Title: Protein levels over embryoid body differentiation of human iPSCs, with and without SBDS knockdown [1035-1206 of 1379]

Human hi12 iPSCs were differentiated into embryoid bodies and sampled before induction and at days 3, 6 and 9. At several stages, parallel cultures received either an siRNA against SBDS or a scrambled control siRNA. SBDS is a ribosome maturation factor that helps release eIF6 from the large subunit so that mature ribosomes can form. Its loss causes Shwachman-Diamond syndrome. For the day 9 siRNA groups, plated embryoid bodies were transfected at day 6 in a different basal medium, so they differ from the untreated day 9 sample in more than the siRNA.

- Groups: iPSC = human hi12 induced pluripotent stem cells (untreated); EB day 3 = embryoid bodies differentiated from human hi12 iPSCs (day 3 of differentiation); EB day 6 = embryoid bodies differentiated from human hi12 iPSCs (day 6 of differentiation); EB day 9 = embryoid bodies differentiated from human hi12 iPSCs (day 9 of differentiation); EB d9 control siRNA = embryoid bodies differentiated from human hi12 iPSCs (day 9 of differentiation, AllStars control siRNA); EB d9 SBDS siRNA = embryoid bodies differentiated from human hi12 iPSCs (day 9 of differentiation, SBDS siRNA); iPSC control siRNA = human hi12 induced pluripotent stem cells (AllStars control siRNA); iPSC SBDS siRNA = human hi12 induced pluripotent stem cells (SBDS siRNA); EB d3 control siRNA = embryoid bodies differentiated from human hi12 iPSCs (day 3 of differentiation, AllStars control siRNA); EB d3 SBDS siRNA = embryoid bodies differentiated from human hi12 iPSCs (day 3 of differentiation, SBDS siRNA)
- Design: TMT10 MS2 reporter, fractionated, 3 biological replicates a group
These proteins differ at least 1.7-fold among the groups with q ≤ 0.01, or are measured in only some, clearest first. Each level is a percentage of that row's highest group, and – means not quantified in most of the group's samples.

Gene	Protein	iPSC	EB day 3	EB day 6	EB day 9	EB d9 control siRNA	EB d9 SBDS siRNA	iPSC control siRNA	iPSC SBDS siRNA	EB d3 control siRNA	EB d3 SBDS siRNA
CYP27A1	Sterol 26-hydroxylase, mitochondrial	50	63	59	86	91	100	52	53	51	51
SCRN3	Secernin-3	61	56	80	93	92	100	62	66	52	56
TTC9	Tetratricopeptide repeat protein 9A	100	74	47	53	57	58	98	99	75	77
UQCRFS1/UQCRFS1P1	Cytochrome b-c1 complex subunit Rieske, mitochondrial	79	100	64	63	60	57	80	81	99	96
H2AC18/H2AC14/H2AC12/…	Histone H2A type 2-A	68	100	64	62	59	51	62	64	91	92
MGMT	Methylated-DNA--protein-cysteine methyltransferase	99	76	59	59	62	57	100	95	80	76
TRAPPC14	Trafficking protein particle complex subunit 14	22	28	26	40	33	32	24	24	29	100
SYNJ2	Synaptojanin-2	67	58	73	95	95	100	70	71	57	58
DLG3	Disks large homolog 3	100	53	51	51	50	51	68	53	51	52
NHLRC3	NHL repeat-containing protein 3	63	80	86	100	89	83	56	60	71	62
PTMS	Parathymosin	100	60	67	76	64	76	93	90	52	54
B3GNT7	UDP-GlcNAc:betaGal beta-1,3-N-acetylglucosaminyltransferase 7	54	90	59	58	57	53	58	55	100	98
PLCB4	1-phosphatidylinositol 4,5-bisphosphate phosphodiesterase beta-4	68	61	87	100	86	86	66	66	58	57
GNG3	Guanine nucleotide-binding protein G(I)/G(S)/G(O) subunit gamma-3	62	92	90	54	60	59	55	59	98	100
FAR2	Fatty acyl-CoA reductase 2	77	100	67	47	44	49	75	70	92	95
SERPING1	Plasma protease C1 inhibitor	60	62	100	76	70	64	44	40	58	56
SMURF2	E3 ubiquitin-protein ligase SMURF2	55	66	79	86	91	100	61	59	65	63
ZBTB48	Zinc finger and BTB domain-containing protein 48	72	84	65	68	61	57	74	74	100	92
SNURF	SNRPN upstream reading frame protein	100	57	66	45	50	45	75	65	56	54
NDUFAB1	Acyl carrier protein, mitochondrial	46	67	66	65	68	100	48	50	59	56
SHROOM3	Protein Shroom3	69	51	76	88	91	100	69	68	51	50
EEF1B2	Elongation factor 1-beta	64	58	83	75	82	100	63	66	63	64
CA5B	Carbonic anhydrase 5B, mitochondrial	59	60	53	100	90	62	50	51	48	52
MAPK13	Mitogen-activated protein kinase 13	69	59	58	79	86	100	68	69	56	57
NRP1	Neuropilin-1	42	37	62	82	100	84	35	46	39	35
COX5B	Cytochrome c oxidase subunit 5B, mitochondrial	45	51	65	69	70	100	42	42	52	49
HYI	Putative hydroxypyruvate isomerase	74	76	73	100	90	94	68	68	56	59
COL7A1	Collagen alpha-1(VII) chain	40	44	65	84	88	100	43	42	42	42
UQCR10	Cytochrome b-c1 complex subunit 9	83	100	59	62	57	62	85	87	92	93
GKAP1	G kinase-anchoring protein 1	100	82	64	55	56	54	97	100	75	74
ADRA2A	Alpha-2A adrenergic receptor	44	90	49	29	22	20	37	41	95	100
ATOX1	Copper transport protein ATOX1	71	61	84	96	99	100	68	66	57	54
KAZN	Kazrin	60	53	78	100	88	95	56	57	53	52
SARDH	Sarcosine dehydrogenase, mitochondrial	92	100	78	73	66	57	88	86	84	86
TMSB4X	Thymosin beta-4	65	41	71	78	100	100	63	63	50	41
ACSM3	Acyl-coenzyme A synthetase ACSM3, mitochondrial	95	95	65	59	54	54	100	95	98	94
STARD4	StAR-related lipid transfer protein 4	99	75	56	69	70	63	100	100	78	76
ADAMTS19	A disintegrin and metalloproteinase with thrombospondin motifs 19	65	100	67	73	71	57	71	72	99	92
ATXN7L3B	Ataxin-7-like protein 3B	57	61	58	49	56	100	61	59	60	57
KLHL42	Kelch-like protein 42	54	63	86	78	89	100	59	59	63	65
HLA-DRA/HLA-DQA2	HLA class II histocompatibility antigen, DR alpha chain	93	95	61	58	60	52	99	100	98	96
TIMP3	Metalloproteinase inhibitor 3	31	36	50	75	87	100	32	34	35	38
MLPH	Melanophilin	53	50	74	72	78	100	55	55	53	55
COX6C	Cytochrome c oxidase subunit 6C	57	68	100	100	96	93	58	56	64	65
PHYH	Phytanoyl-CoA dioxygenase, peroxisomal	96	100	61	57	57	53	89	93	86	87
GAL3ST3	Galactose-3-O-sulfotransferase 3	67	100	74	60	51	49	68	73	92	81
ARK2N	Protein ARK2N	67	53	78	87	87	100	72	74	57	61
BAD	Bcl2-associated agonist of cell death	60	47	65	84	92	100	59	60	54	58
AKR1C1/AKR1C2	Aldo-keto reductase family 1 member C1	100	71	61	61	52	54	94	99	67	66
APOD	Apolipoprotein D	73	100	65	53	53	54	74	72	100	96
LRCH1	Leucine-rich repeat and calponin homology domain-containing protein 1	60	58	63	100	97	92	60	64	52	52
HRAS	GTPase HRas	58	63	75	77	89	100	62	61	66	67
FABP7	Fatty acid-binding protein, brain	100	80	76	70	72	56	95	93	82	80
TNFRSF10D	Tumor necrosis factor receptor superfamily member 10D	47	43	70	77	77	100	48	52	49	46
DOHH	Deoxyhypusine hydroxylase	57	56	73	67	72	100	50	54	55	58
BMI1	Polycomb complex protein BMI-1	62	54	75	93	97	100	60	62	59	56
AGPAT3	1-acyl-sn-glycerol-3-phosphate acyltransferase gamma	42	51	63	88	98	100	42	47	41	46
SH3RF1	E3 ubiquitin-protein ligase SH3RF1	67	57	79	89	91	100	70	69	56	58
COL4A2	Collagen alpha-2(IV) chain	75	43	95	95	85	100	56	49	43	43
BST1	ADP-ribosyl cyclase/cyclic ADP-ribose hydrolase 2	53	58	65	68	82	100	53	53	58	55
A0A0A0MRY4	Spermatogenesis-associated protein 13	52	54	69	84	100	100	58	59	58	56
VAV1	Proto-oncogene vav	96	100	47	53	40	39	92	82	100	88
SCG3	Secretogranin-3	61	91	96	77	80	72	53	54	100	94
FAM107B	Protein FAM107B	67	49	60	100	97	93	66	60	51	56
WFDC2	WAP four-disulfide core domain protein 2	44	61	57	73	75	100	47	49	68	60
SLC2A12	Solute carrier family 2, facilitated glucose transporter member 12	51	49	68	86	84	100	46	50	46	41
FBXO9	F-box only protein 9	51	70	88	90	94	100	54	55	81	75
BCL2L13	Bcl-2-like protein 13	54	50	75	80	88	100	55	56	57	58
SLC27A2	Long-chain fatty acid transport protein 2	81	98	62	56	59	63	77	76	100	99
CBX8	Chromobox protein homolog 8	63	63	100	97	88	92	56	56	57	59
MX1	Interferon-induced GTP-binding protein Mx1	69	85	44	56	62	66	83	83	100	97
ABHD2	Monoacylglycerol lipase ABHD2	42	60	66	75	84	100	42	46	72	71
SH2D4A	SH2 domain-containing protein 4A	64	56	67	100	100	90	64	62	58	60
LAMTOR5	Ragulator complex protein LAMTOR5	43	59	48	45	53	100	41	45	43	46
KMT5A	N-lysine methyltransferase KMT5A	55	64	74	92	97	100	48	54	52	57
PLPP5	Phospholipid phosphatase 5	85	92	65	59	54	56	83	83	98	100
KRTCAP3	Keratinocyte-associated protein 3	93	86	67	64	60	53	98	100	86	91
TXNDC12	Thioredoxin domain-containing protein 12	55	56	69	71	75	100	52	56	56	54
TSPAN18	Tetraspanin-18	59	54	83	100	93	83	53	51	59	62
DYNLT3	Dynein light chain Tctex-type 3	50	42	51	63	90	100	46	52	42	44
STAP2	Signal-transducing adaptor protein 2	59	58	60	100	80	61	59	56	60	64
MT1F	Metallothionein-1F	100	70	56	58	66	76	96	90	78	83
CASP7	Caspase-7	58	46	74	77	91	100	56	60	50	52
MYCN	N-myc proto-oncogene protein	64	73	100	63	57	55	63	62	73	71
LSM5	U6 snRNA-associated Sm-like protein LSm5	50	50	58	52	58	100	49	50	44	47
H3-3A/H3-5	Histone H3.3	78	100	63	65	57	52	75	77	92	88
MT1X	Metallothionein-1X	100	74	53	62	58	63	98	97	89	89
ZMAT4	Zinc finger matrin-type protein 4	85	83	53	53	54	48	100	95	67	69
NHSL2	NHS-like protein 2	61	62	78	83	90	100	61	59	53	58
SLITRK4	SLIT and NTRK-like protein 4	54	46	57	82	95	100	61	55	47	46
RTN4RL2	Reticulon-4 receptor-like 2	73	100	67	48	50	44	69	73	97	96
ALOX15	Polyunsaturated fatty acid lipoxygenase ALOX15	38	46	72	81	100	100	35	36	40	46
POLR2I	DNA-directed RNA polymerase II subunit RPB9	51	54	62	58	59	100	51	53	58	55
RNASEH2B	Ribonuclease H2 subunit B	89	100	83	67	62	57	85	84	97	92
DPP7	Dipeptidyl peptidase 2	60	69	81	100	85	76	59	59	61	57
RARG	Retinoic acid receptor gamma	92	100	90	53	54	51	86	81	91	88
LINGO1	Leucine-rich repeat and immunoglobulin-like domain-containing nogo receptor-interacting protein 1	82	91	82	65	50	44	80	77	100	89
ERO1B	ERO1-like protein beta	98	78	44	46	48	45	99	100	75	72
FRMD6	FERM domain-containing protein 6	48	46	65	80	79	100	46	46	55	62
TNFAIP8	Tumor necrosis factor alpha-induced protein 8	60	55	65	91	92	100	59	62	54	60
ACTA2	Actin, aortic smooth muscle	54	52	68	93	100	93	53	55	53	56
MATN3	Matrilin-3	56	44	70	100	97	93	54	51	41	42
SESN2	Sestrin-2	53	67	68	74	92	100	58	59	61	61
EFHD1	EF-hand domain-containing protein D1	48	43	55	100	88	77	42	48	42	42
PMAIP1	Phorbol-12-myristate-13-acetate-induced protein 1	91	96	63	57	57	62	89	90	100	99
SEC11C	Signal peptidase complex catalytic subunit SEC11C	79	100	63	63	65	57	80	74	94	97
STX1B	Syntaxin-1B	86	100	75	62	59	57	87	91	91	85
SKIL	Ski-like protein	85	86	81	69	57	51	82	82	100	84
PPFIBP2	Liprin-beta-2	74	65	67	91	100	85	71	72	56	60
LMOD1	Leiomodin-1	79	59	84	100	90	97	79	77	51	54
CLIP2	CAP-Gly domain-containing linker protein 2	59	55	65	93	100	100	57	57	50	50
PHC1	Polyhomeotic-like protein 1	82	95	81	58	58	55	84	83	100	96
MALSU1	Mitochondrial assembly of ribosomal large subunit protein 1	54	81	62	56	59	100	61	56	73	71
TMEM181	Transmembrane protein 181	100	80	58	63	59	64	84	85	86	83
PTK2B	Protein-tyrosine kinase 2-beta	50	52	59	86	90	100	48	50	48	48
CALB1	Calbindin	52	50	42	43	39	100	51	54	49	52
TSSC4	U5 small nuclear ribonucleoprotein TSSC4	71	56	79	79	92	100	72	69	71	70
GLB1L2	Beta-galactosidase-1-like protein 2	73	100	75	52	58	65	80	75	95	97
SLC19A3	Thiamine transporter 2	69	69	54	100	89	75	72	71	73	69
DENND2A	DENN domain-containing protein 2A	37	31	57	91	86	100	36	36	31	36
TRIM72	Tripartite motif-containing protein 72	75	100	66	57	57	54	76	76	84	91
PPP1R9B	Neurabin-2	71	57	79	100	96	98	71	73	65	58
CDH5	Cadherin-5	27	27	53	87	80	100	32	29	29	43
CRYBB1	Beta-crystallin B1	64	90	55	57	46	43	67	62	87	100
MPV17L2	Mpv17-like protein 2	68	87	61	50	51	58	78	79	96	100
TIMP1	Metalloproteinase inhibitor 1	62	53	91	93	100	94	63	59	60	62
NABP1	SOSS complex subunit B2	37	39	66	87	100	95	42	48	38	50
ZSWIM3	Zinc finger SWIM domain-containing protein 3	70	87	70	57	57	50	74	64	95	100
PPIC	Peptidyl-prolyl cis-trans isomerase C	67	57	60	78	86	100	70	68	58	58
NEBL	Nebulette	69	54	77	97	100	93	68	70	47	50
PRKG1	cGMP-dependent protein kinase 1	63	57	89	100	99	80	54	54	45	49
SMAD3	Mothers against decapentaplegic homolog 3	64	61	61	83	88	100	66	68	60	54
DENND5B	DENN domain-containing protein 5B	69	60	82	91	89	100	65	65	56	56
NBDY	Negative regulator of P-body association	100	82	90	79	79	50	100	100	97	94
TYRO3	Tyrosine-protein kinase receptor TYRO3	90	97	67	63	59	55	88	92	100	100
MECR	Enoyl-[acyl-carrier-protein] reductase, mitochondrial	75	87	56	81	69	63	80	79	100	82
SGTB	Small glutamine-rich tetratricopeptide repeat-containing protein beta	63	58	79	78	87	100	67	69	56	57
LGALS7	Galectin-7	51	60	69	100	99	91	48	54	41	48
LOX	Protein-lysine 6-oxidase	57	56	62	86	83	100	51	47	51	55
COX6A1	Cytochrome c oxidase subunit 6A1, mitochondrial	58	56	100	99	95	96	58	56	64	63
SOX21	Transcription factor SOX-21	54	56	100	56	42	49	56	54	49	48
SPOCK1	Testican-1	73	86	49	46	60	66	100	98	70	83
ARSA	Arylsulfatase A	61	67	75	100	88	88	54	59	56	59
SIPA1L3	Signal-induced proliferation-associated 1-like protein 3	57	58	72	76	88	100	61	60	59	61
ATP6V1F	V-type proton ATPase subunit F	32	35	52	47	51	100	27	32	31	30
CRIM1	Cysteine-rich motor neuron 1 protein	45	46	67	81	88	100	44	50	54	47
SAT2	Thialysine N-epsilon-acetyltransferase	90	85	83	62	53	49	98	100	77	77
NFAT5	Nuclear factor of activated T-cells 5	83	70	85	100	99	100	86	88	57	67
PIEZO1	Piezo-type mechanosensitive ion channel component 1	44	49	65	100	97	90	42	42	44	47
BBS4	BBSome complex member BBS4	74	92	62	55	59	53	75	71	100	95
FXN	Frataxin, mitochondrial	53	62	54	63	64	100	53	54	66	62
PRPH	Peripherin	31	28	100	42	53	76	29	29	26	29
FASTKD3	FAST kinase domain-containing protein 3, mitochondrial	74	96	70	67	61	58	79	78	98	100
ISG15	Ubiquitin-like protein ISG15	66	47	72	94	94	100	65	66	49	65
DNAJA4	DnaJ homolog subfamily A member 4	90	100	61	52	53	57	93	95	93	91
CNTNAP2	Contactin-associated protein-like 2	100	69	68	54	65	76	91	86	87	95
MYH11	Myosin-11	65	59	79	89	88	100	66	64	54	57
GALNT11	Polypeptide N-acetylgalactosaminyltransferase 11	56	61	55	100	95	78	56	55	59	59
SECISBP2L	Selenocysteine insertion sequence-binding protein 2-like	72	60	77	90	100	93	74	80	56	56
PCDH7	Protocadherin-7	57	65	100	59	56	53	65	63	70	68
ZNF280D	Zinc finger protein 280D	87	100	73	60	57	62	87	87	99	98
ZFP42	Zinc finger protein 42 homolog	70	91	75	65	58	57	63	62	93	100
FOXJ2	Forkhead box protein J2	61	52	65	100	94	76	64	59	49	55
UXT	Protein UXT	100	71	58	55	51	53	92	89	66	63
TRIM47	E3 ubiquitin-protein ligase TRIM47	62	56	100	91	85	97	59	55	60	50
DUS4L	tRNA-dihydrouridine(20a/20b) synthase [NAD(P)+]-like	26	23	70	55	73	100	24	24	23	24
PAQR3	Progestin and adipoQ receptor family member 3	57	65	58	85	91	100	60	57	59	62
RNF181	E3 ubiquitin-protein ligase RNF181	50	52	62	63	64	100	49	51	50	55
SARG	Specifically androgen-regulated gene protein	97	58	61	56	65	70	100	98	67	71
FBRSL1	Fibrosin-1-like protein	84	88	71	69	60	55	90	89	95	100
SLC29A2	Equilibrative nucleoside transporter 2	100	72	57	57	57	54	82	81	74	76
AK5	Adenylate kinase isoenzyme 5	100	85	68	55	54	52	94	84	83	84